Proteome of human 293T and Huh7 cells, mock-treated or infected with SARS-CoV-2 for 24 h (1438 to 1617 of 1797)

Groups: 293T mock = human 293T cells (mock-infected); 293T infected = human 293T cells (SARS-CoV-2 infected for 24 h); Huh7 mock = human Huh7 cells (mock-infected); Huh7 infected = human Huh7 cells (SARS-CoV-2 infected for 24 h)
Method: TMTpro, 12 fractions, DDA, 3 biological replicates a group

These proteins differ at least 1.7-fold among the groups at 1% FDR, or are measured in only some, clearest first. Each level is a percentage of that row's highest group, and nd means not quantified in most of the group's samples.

Gene name	Accession	Protein name	Organism	293T mock	293T infected	Huh7 mock	Huh7 infected
KIAA2013	Q8IYS2	Uncharacterized protein KIAA2013	Homo sapiens	57	55	100	95
SRM	P19623	Spermidine synthase	Homo sapiens	92	100	54	54
BHMT2	Q9H2M3	S-methylmethionine--homocysteine S-methyltransferase BHMT2	Homo sapiens	52	48	100	99
MORF4L2	Q15014	Mortality factor 4-like protein 2	Homo sapiens	98	100	56	62
DNAJB14	Q8TBM8	DnaJ homolog subfamily B member 14	Homo sapiens	54	53	100	97
NES	P48681	Nestin	Homo sapiens	59	58	83	100
HERPUD2	Q9BSE4	Homocysteine-responsive endoplasmic reticulum-resident ubiquitin-like domain member 2 protein	Homo sapiens	44	42	100	86
M	P0DTC5	Membrane protein	Severe acute respiratory syndrome coronavirus 2	nd	100	nd	57
MYO9A	B2RTY4	Unconventional myosin-IXa	Homo sapiens	100	87	45	31
HOMER3	Q9NSC5	Homer protein homolog 3	Homo sapiens	55	55	90	100
TSPAN14	Q8NG11	Tetraspanin-14	Homo sapiens	56	55	100	97
LCP1	P13796	Plastin-2	Homo sapiens	54	51	100	98
GCSH	P23434	Glycine cleavage system H protein, mitochondrial	Homo sapiens	50	48	100	96
WDR73	Q6P4I2	Integrator complex assembly factor WDR73	Homo sapiens	97	100	55	56
YTHDC2	Q9H6S0	3'-5' RNA helicase YTHDC2	Homo sapiens	97	100	58	58
ECI2	O75521	Enoyl-CoA delta isomerase 2	Homo sapiens	59	57	100	89
BCL10	O95999	B-cell lymphoma/leukemia 10	Homo sapiens	91	100	55	58
DBT	P11182	Lipoamide acyltransferase component of branched-chain alpha-keto acid dehydrogenase complex, mitochondrial	Homo sapiens	59	56	100	94
CARMIL2	Q6F5E8	Capping protein, Arp2/3 and myosin-I linker protein 2	Homo sapiens	100	96	54	55
RAP2C	Q9Y3L5	Ras-related protein Rap-2c	Homo sapiens	60	54	100	97
B3GAT3	O94766	Galactosylgalactosylxylosylprotein 3-beta-glucuronosyltransferase 3	Homo sapiens	57	56	100	98
IMPA2	O14732	Inositol monophosphatase 2	Homo sapiens	58	56	96	100
SNX6	Q9UNH7	Sorting nexin-6	Homo sapiens	95	100	58	61
CNPY3	Q9BT09	Protein canopy homolog 3	Homo sapiens	62	56	100	95
TSN	Q15631	Translin	Homo sapiens	97	100	55	54
PYCR1	P32322	Pyrroline-5-carboxylate reductase 1, mitochondrial	Homo sapiens	57	56	100	96
ZNF512	Q96ME7	Zinc finger protein 512	Homo sapiens	100	94	60	57
SUSD2	Q9UGT4	Sushi domain-containing protein 2	Homo sapiens	100	98	43	53
AMACR	Q9UHK6	Alpha-methylacyl-CoA racemase	Homo sapiens	57	56	99	100
KDM8	Q8N371	Bifunctional peptidase and arginyl-hydroxylase JMJD5	Homo sapiens	100	100	48	52
PRDX2	P32119	Peroxiredoxin-2	Homo sapiens	100	93	53	54
RAN	P62826	GTP-binding nuclear protein Ran	Homo sapiens	100	100	57	57
MITD1	Q8WV92	MIT domain-containing protein 1	Homo sapiens	100	98	52	56
FAM50A	Q14320	Protein FAM50A	Homo sapiens	95	100	57	58
ARL3	P36405	ADP-ribosylation factor-like protein 3	Homo sapiens	98	100	57	57
GFM1	Q96RP9	Elongation factor G, mitochondrial	Homo sapiens	56	57	100	97
RAB6C	Q9H0N0	Ras-related protein Rab-6C	Homo sapiens	52	52	99	100
FKBP5	Q13451	Peptidyl-prolyl cis-trans isomerase FKBP5	Homo sapiens	98	100	57	59
RASA3	Q14644	Ras GTPase-activating protein 3	Homo sapiens	100	90	51	46
TMEM214	Q6NUQ4	Transmembrane protein 214	Homo sapiens	58	58	100	96
POLR2I	P36954	DNA-directed RNA polymerase II subunit RPB9	Homo sapiens	56	54	100	96
COMMD4	Q9H0A8	COMM domain-containing protein 4	Homo sapiens	96	100	53	55
EEF1G	P26641	Elongation factor 1-gamma	Homo sapiens	95	100	56	59
OSBPL1A	Q9BXW6	Oxysterol-binding protein-related protein 1	Homo sapiens	92	100	51	51
CROCC2	H7BZ55	Ciliary rootlet coiled-coil protein 2	Homo sapiens	54	52	94	100
SZRD1	Q7Z422	SUZ RNA-binding domain-containing	Homo sapiens	91	100	56	56
CYHR1	Q6ZMK1	Cysteine and histidine-rich protein 1	Homo sapiens	100	97	56	60
YWHAB	P31946	14-3-3 protein beta/alpha	Homo sapiens	93	100	55	60
PLTP	P55058	Phospholipid transfer protein	Homo sapiens	53	51	100	95
ZNF428	Q96B54	Zinc finger protein 428	Homo sapiens	97	100	57	58
CDK2	P24941	Cyclin-dependent kinase 2	Homo sapiens	99	100	57	60
POFUT2	Q9Y2G5	GDP-fucose protein O-fucosyltransferase 2	Homo sapiens	54	57	100	100
FAF1	Q9UNN5	FAS-associated factor 1	Homo sapiens	93	100	57	59
HMGB1	P09429	High mobility group protein B1	Homo sapiens	99	100	54	53
PARD6B	Q9BYG5	Partitioning defective 6 homolog beta	Homo sapiens	58	61	90	100
GPAM	Q9HCL2	Glycerol-3-phosphate acyltransferase 1, mitochondrial	Homo sapiens	58	57	100	96
FAM98B	Q52LJ0	Protein FAM98B	Homo sapiens	97	100	57	59
OSGEP	Q9NPF4	tRNA N6-adenosine threonylcarbamoyltransferase	Homo sapiens	99	100	57	60
RCHY1	Q96PM5	RING finger and CHY zinc finger domain-containing protein 1	Homo sapiens	100	94	57	57
SH3KBP1	Q96B97	SH3 domain-containing kinase-binding protein 1	Homo sapiens	59	57	96	100
SUB1	P53999	Activated RNA polymerase II transcriptional coactivator p15	Homo sapiens	98	100	57	58
WDR6	Q9NNW5	tRNA (34-2'-O)-methyltransferase regulator WDR6	Homo sapiens	97	100	60	57
SRP19	P09132	Signal recognition particle 19 kDa protein	Homo sapiens	100	97	58	61
ARL2BP	Q9Y2Y0	ADP-ribosylation factor-like protein 2-binding protein	Homo sapiens	99	100	57	57
IKBIP	Q70UQ0	Inhibitor of nuclear factor kappa-B kinase-interacting protein	Homo sapiens	58	56	100	97
BLTP1	Q2LD37	Bridge-like lipid transfer protein family member 1	Homo sapiens	92	100	52	51
STOML2	Q9UJZ1	Stomatin-like protein 2, mitochondrial	Homo sapiens	59	57	100	93
HSD17B7	P56937	3-keto-steroid reductase/17-beta-hydroxysteroid dehydrogenase 7	Homo sapiens	57	57	100	100
TP53RK	Q96S44	EKC/KEOPS complex subunit TP53RK	Homo sapiens	95	100	56	56
RAB12	Q6IQ22	Ras-related protein Rab-12	Homo sapiens	100	94	51	53
RPA3	P35244	Replication protein A 14 kDa subunit	Homo sapiens	100	96	56	57
SMTN	P53814	Smoothelin	Homo sapiens	53	53	97	100
PDE6D	O43924	Retinal rod rhodopsin-sensitive cGMP 3',5'-cyclic phosphodiesterase subunit delta	Homo sapiens	96	100	53	55
ADO	Q96SZ5	2-aminoethanethiol dioxygenase	Homo sapiens	96	100	57	60
SYT7	O43581	Synaptotagmin-7	Homo sapiens	51	54	100	93
PCSK6	P29122	Proprotein convertase subtilisin/kexin type 6	Homo sapiens	61	56	98	100
PPP3CC	P48454	Serine/threonine-protein phosphatase 2B catalytic subunit gamma isoform	Homo sapiens	100	97	52	57
ARL2	P36404	ADP-ribosylation factor-like protein 2	Homo sapiens	97	100	55	56
PJA1	Q8NG27	E3 ubiquitin-protein ligase Praja-1	Homo sapiens	100	99	58	55
MARCKSL1	P49006	MARCKS-related protein	Homo sapiens	54	63	100	93
PNP	P00491	Purine nucleoside phosphorylase	Homo sapiens	93	100	56	57
CCDC85C	A6NKD9	Coiled-coil domain-containing protein 85C	Homo sapiens	100	98	55	55
AK1	P00568	Adenylate kinase isoenzyme 1	Homo sapiens	100	96	56	56
ACOT1	Q86TX2	Acyl-coenzyme A thioesterase 1	Homo sapiens	60	58	100	95
TMEM147	Q9BVK8	BOS complex subunit TMEM147	Homo sapiens	57	53	100	92
RCOR3	Q9P2K3	REST corepressor 3	Homo sapiens	58	54	100	100
DDX11	Q96FC9	ATP-dependent DNA helicase DDX11	Homo sapiens	100	86	52	52
TRIR	Q9BQ61	Telomerase RNA component interacting RNase	Homo sapiens	100	97	56	57
GOLT1B	Q9Y3E0	Vesicle transport protein GOT1B	Homo sapiens	57	57	100	93
COMMD7	Q86VX2	COMM domain-containing protein 7	Homo sapiens	99	100	47	52
RAB27A	P51159	Ras-related protein Rab-27A	Homo sapiens	57	57	91	100
CCS	O14618	Copper chaperone for superoxide dismutase	Homo sapiens	56	62	89	100
POLE4	Q9NR33	DNA polymerase epsilon subunit 4	Homo sapiens	100	95	53	53
DPY19L3	Q6ZPD9	Protein C-mannosyl-transferase DPY19L3	Homo sapiens	51	49	100	98
MIA3	Q5JRA6	Transport and Golgi organization protein 1 homolog	Homo sapiens	55	57	100	97
ZFAND1	Q8TCF1	AN1-type zinc finger protein 1	Homo sapiens	100	94	47	50
CIAPIN1	Q6FI81	Anamorsin	Homo sapiens	98	100	60	57
ARG1	P05089	Arginase-1	Homo sapiens	42	42	100	96
PGAM1	P18669	Phosphoglycerate mutase 1	Homo sapiens	99	100	55	55
MTMR2	Q13614	Phosphatidylinositol-3,5-bisphosphate 3-phosphatase MTMR2	Homo sapiens	97	100	57	60
AJUBA	Q96IF1	LIM domain-containing protein ajuba	Homo sapiens	55	54	100	99
NIPSNAP2	O75323	Protein NipSnap homolog 2	Homo sapiens	100	93	54	54
EGFL7	Q9UHF1	Epidermal growth factor-like protein 7	Homo sapiens	44	55	99	100
ATXN10	Q9UBB4	Ataxin-10	Homo sapiens	94	100	57	57
WDR77	Q9BQA1	Methylosome protein WDR77	Homo sapiens	100	98	59	56
LIG4	P49917	DNA ligase 4	Homo sapiens	100	96	55	57
RDH11	Q8TC12	Retinol dehydrogenase 11	Homo sapiens	56	54	100	95
MSH6	P52701	DNA mismatch repair protein Msh6	Homo sapiens	96	100	57	57
TAX1BP1	Q86VP1	Tax1-binding protein 1	Homo sapiens	57	59	98	100
MTHFR	P42898	Methylenetetrahydrofolate reductase (NADPH)	Homo sapiens	100	86	60	47
BOLA2	Q9H3K6	BolA-like protein 2	Homo sapiens	95	100	48	51
KDELR1	P24390	ER lumen protein-retaining receptor 1	Homo sapiens	42	50	100	97
SMAD2	Q15796	Mothers against decapentaplegic homolog 2	Homo sapiens	100	100	57	60
LAMA4	Q16363	Laminin subunit alpha-4	Homo sapiens	57	52	100	90
ARHGEF40	Q8TER5	Rho guanine nucleotide exchange factor 40	Homo sapiens	55	56	99	100
CNP	P09543	2',3'-cyclic-nucleotide 3'-phosphodiesterase	Homo sapiens	100	91	57	57
UGP2	Q16851	UTP--glucose-1-phosphate uridylyltransferase	Homo sapiens	57	62	90	100
B4GALT7	Q9UBV7	Beta-1,4-galactosyltransferase 7	Homo sapiens	59	57	96	100
TMEM102	Q8N9M5	Transmembrane protein 102	Homo sapiens	90	100	46	49
CUTA	O60888	Protein CutA	Homo sapiens	100	82	51	46
SAYSD1	Q9NPB0	SAYSvFN domain-containing protein 1	Homo sapiens	55	53	100	95
HSPA9	P38646	Stress-70 protein, mitochondrial	Homo sapiens	59	57	100	95
FKBPL	Q9UIM3	FK506-binding protein-like	Homo sapiens	100	99	58	60
RPP14	O95059	Ribonuclease P protein subunit p14	Homo sapiens	100	96	60	53
PTPN13	Q12923	Tyrosine-protein phosphatase non-receptor type 13	Homo sapiens	100	94	59	55
SEPTIN9	Q9UHD8	Septin-9	Homo sapiens	57	62	95	100
CTDSP1	Q9GZU7	Carboxy-terminal domain RNA polymerase II polypeptide A small phosphatase 1	Homo sapiens	57	55	98	100
LIMD2	Q9BT23	LIM domain-containing protein 2	Homo sapiens	87	100	50	49
OGA	O60502	Protein O-GlcNAcase	Homo sapiens	100	99	57	57
ANXA6	P08133	Annexin A6	Homo sapiens	54	54	90	100
PTOV1	Q86YD1	Prostate tumor-overexpressed gene 1 protein	Homo sapiens	89	100	50	53
LAMA1	P25391	Laminin subunit alpha-1	Homo sapiens	95	100	51	53
TCF7	P36402	Transcription factor 7	Homo sapiens	100	99	57	51
IFT172	Q9UG01	Intraflagellar transport protein 172 homolog	Homo sapiens	98	100	58	57
OLA1	Q9NTK5	Obg-like ATPase 1	Homo sapiens	93	100	57	59
ICE1	Q9Y2F5	Little elongation complex subunit 1	Homo sapiens	56	56	100	94
GOLIM4	O00461	Golgi integral membrane protein 4	Homo sapiens	55	58	100	95
RFK	Q969G6	Riboflavin kinase	Homo sapiens	98	100	55	59
RALA	P11233	Ras-related protein Ral-A	Homo sapiens	61	57	100	99
PIR	O00625	Pirin	Homo sapiens	54	55	92	100
SLC17A5	Q9NRA2	Sialin	Homo sapiens	53	52	100	94
MT1X	P80297	Metallothionein-1X	Homo sapiens	99	100	45	55
CAPN5	O15484	Calpain-5	Homo sapiens	54	54	100	97
NOVA2	Q9UNW9	RNA-binding protein Nova-2	Homo sapiens	100	94	52	48
CRELD2	Q6UXH1	Protein disulfide isomerase CRELD2	Homo sapiens	55	54	96	100
EHD2	Q9NZN4	EH domain-containing protein 2	Homo sapiens	100	99	53	54
PXMP2	Q9NR77	Peroxisomal membrane protein 2	Homo sapiens	57	57	100	95
PRR36	Q9H6K5	Proline-rich protein 36	Homo sapiens	93	100	52	56
UNK	Q9C0B0	RING finger protein unkempt homolog	Homo sapiens	99	100	55	54
NFU1	Q9UMS0	NFU1 iron-sulfur cluster scaffold homolog, mitochondrial	Homo sapiens	62	57	100	96
ACOT7	O00154	Cytosolic acyl coenzyme A thioester hydrolase	Homo sapiens	94	100	57	59
GRPEL1	Q9HAV7	GrpE protein homolog 1, mitochondrial	Homo sapiens	58	57	100	89
HOXD11	P31277	Homeobox protein Hox-D11	Homo sapiens	100	100	51	57
BCL9L	Q86UU0	B-cell CLL/lymphoma 9-like protein	Homo sapiens	54	57	85	100
GPR108	Q9NPR9	Protein GPR108	Homo sapiens	57	57	99	100
DOLK	Q9UPQ8	Dolichol kinase	Homo sapiens	40	60	100	85
TNFRSF10B	O14763	Tumor necrosis factor receptor superfamily member 10B	Homo sapiens	51	51	100	96
CEP135	Q66GS9	Centrosomal protein of 135 kDa	Homo sapiens	96	100	56	59
TMED10	P49755	Transmembrane emp24 domain-containing protein 10	Homo sapiens	57	57	100	99
NSDHL	Q15738	Sterol-4-alpha-carboxylate 3-dehydrogenase, decarboxylating	Homo sapiens	57	55	100	95
PAFAH1B2	P68402	Platelet-activating factor acetylhydrolase IB subunit alpha2	Homo sapiens	100	93	58	56
MANBA	O00462	Beta-mannosidase	Homo sapiens	59	55	100	92
ZKSCAN7	Q9P0L1	Zinc finger protein with KRAB and SCAN domains 7	Homo sapiens	53	58	100	94
PNPLA2	Q96AD5	Patatin-like phospholipase domain-containing protein 2	Homo sapiens	57	57	99	100
CLSTN1	O94985	Calsyntenin-1	Homo sapiens	58	56	94	100
ASNS	P08243	Asparagine synthetase [glutamine-hydrolyzing]	Homo sapiens	100	97	57	57
COX10	Q12887	Protoheme IX farnesyltransferase, mitochondrial	Homo sapiens	56	56	100	98
CD151	P48509	CD151 antigen	Homo sapiens	47	43	98	100
LPP	Q93052	Lipoma-preferred partner	Homo sapiens	51	57	100	99
ISCA2	Q86U28	Iron-sulfur cluster assembly 2 homolog, mitochondrial	Homo sapiens	100	100	56	56
ARL6IP1	Q15041	ADP-ribosylation factor-like protein 6-interacting protein 1	Homo sapiens	53	49	100	95
HSP90AA1	P07900	Heat shock protein HSP 90-alpha	Homo sapiens	95	100	57	58
TMED7	Q9Y3B3	Transmembrane emp24 domain-containing protein 7	Homo sapiens	57	56	100	95
PATJ	Q8NI35	InaD-like protein	Homo sapiens	100	100	53	50
PCDHGB5	Q9Y5G0	Protocadherin gamma-B5	Homo sapiens	47	44	100	85
NLN	Q9BYT8	Neurolysin, mitochondrial	Homo sapiens	56	57	100	95
TOMM70	O94826	Mitochondrial import receptor subunit TOM70	Homo sapiens	61	57	100	97
ANKRD40	Q6AI12	Ankyrin repeat domain-containing protein 40	Homo sapiens	99	100	56	60
PDE8A	O60658	High affinity cAMP-specific and IBMX-insensitive 3',5'-cyclic phosphodiesterase 8A	Homo sapiens	53	60	100	95
TTC31	Q49AM3	Tetratricopeptide repeat protein 31	Homo sapiens	100	98	62	56